# Lipids in human upper intestinal luminal contents sampled at four gut positions by ingestible capsules

Healthy adults swallowed sets of four ingestible sampling devices a few hours after lunch or dinner, eating their usual diet. Each device type has an enteric coating that dissolves at a different pH. Types 1 and 2 open at pH 5.5 and 6, targeting the proximal to mid small intestine, while types 3 and 4 open at pH 7.5 and target more distal regions, with type 4's time delay biasing collection toward the ascending colon. Each device draws in luminal fluid through a one-way valve, and the fluid's lipids were profiled by reversed-phase LC-MS/MS in negative ion mode.

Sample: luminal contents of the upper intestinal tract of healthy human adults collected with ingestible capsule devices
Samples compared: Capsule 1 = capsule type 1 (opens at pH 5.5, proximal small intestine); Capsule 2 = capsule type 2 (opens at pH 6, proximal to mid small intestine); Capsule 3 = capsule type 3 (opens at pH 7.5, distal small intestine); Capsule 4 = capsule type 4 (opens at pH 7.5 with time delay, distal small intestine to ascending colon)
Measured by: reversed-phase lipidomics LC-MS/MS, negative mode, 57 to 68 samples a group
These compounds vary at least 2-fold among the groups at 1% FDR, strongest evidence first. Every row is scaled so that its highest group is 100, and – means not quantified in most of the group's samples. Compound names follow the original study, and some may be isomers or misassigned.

LPS 18:0  Capsule 1 = 100, Capsule 2 = 28, Capsule 3 = 9, Capsule 4 = 4
LPG 18:0  Capsule 1 = 100, Capsule 2 = 25, Capsule 3 = 21, Capsule 4 = 13
Linolenic acid  Capsule 1 = 100, Capsule 2 = 79, Capsule 3 = 63, Capsule 4 = 17
LPE 16:0  Capsule 1 = 100, Capsule 2 = 37, Capsule 3 = 17, Capsule 4 = 19
Linoleic acid  Capsule 1 = 100, Capsule 2 = 89, Capsule 3 = 78, Capsule 4 = 21
AAHFA 7:0/9:0;O  Capsule 1 = 29, Capsule 2 = 41, Capsule 3 = 68, Capsule 4 = 100
FAHFA 18:2/18:0;O  Capsule 1 = 100, Capsule 2 = 89, Capsule 3 = 55, Capsule 4 = 20
Cer 18:1;2O/16:0;(2OH)  Capsule 1 = 91, Capsule 2 = 100, Capsule 3 = 69, Capsule 4 = 23
AAHFA 7:0/11:0;O  Capsule 1 = 40, Capsule 2 = 82, Capsule 3 = 100, Capsule 4 = 100
Arachidonic acid  Capsule 1 = 100, Capsule 2 = 84, Capsule 3 = 84, Capsule 4 = 26
Cer 18:0;O3/23:0;O  Capsule 1 = 59, Capsule 2 = 100, Capsule 3 = 57, Capsule 4 = 23
FAHFA 18:1/18:0;O  Capsule 1 = 85, Capsule 2 = 100, Capsule 3 = 50, Capsule 4 = 21
Cer 42:2;2O  Capsule 1 = 100, Capsule 2 = 55, Capsule 3 = 34, Capsule 4 = 36
FA 22:6  Capsule 1 = 100, Capsule 2 = 97, Capsule 3 = 82, Capsule 4 = 29
Cer 18:1;3O/22:0;(2OH)  Capsule 1 = 83, Capsule 2 = 100, Capsule 3 = 45, Capsule 4 = 28
FA 18:0;O  Capsule 1 = 57, Capsule 2 = 65, Capsule 3 = 100, Capsule 4 = 37
LPG 16:0  Capsule 1 = 100, Capsule 2 = 61, Capsule 3 = 37, Capsule 4 = 22
Cer 18:1;O2/24:0  Capsule 1 = 100, Capsule 2 = 74, Capsule 3 = 79, Capsule 4 = 25
LPE 15:0  Capsule 1 = 100, Capsule 2 = 84, Capsule 3 = 32, Capsule 4 = 26
Cer 18:0;3O/22:0;(2OH)  Capsule 1 = 68, Capsule 2 = 100, Capsule 3 = 73, Capsule 4 = 29
FAHFA 4:0/16:0;O  Capsule 1 = 49, Capsule 2 = 59, Capsule 3 = 100, Capsule 4 = 42
FA 14:0;(2OH)  Capsule 1 = 50, Capsule 2 = 74, Capsule 3 = 100, Capsule 4 = 67

Lysophospholipids (LPS 18:0, LPG 18:0, LPE 16:0) and free polyunsaturated fatty acids such as linoleic, linolenic and arachidonic acid are highest in the most proximal capsules and fall sharply toward type 4, in keeping with lipid digestion and absorption along the small intestine. Acyl alpha-hydroxy fatty acids such as AAHFA 7:0/9:0;O rise distally instead, a pattern that fits microbial production. Sampling sites are inferred from coating pH rather than confirmed, so the positions may overlap between individuals. The 57–68 samples per capsule type come from only 15 participants, each contributing several devices, so they are not independent individuals.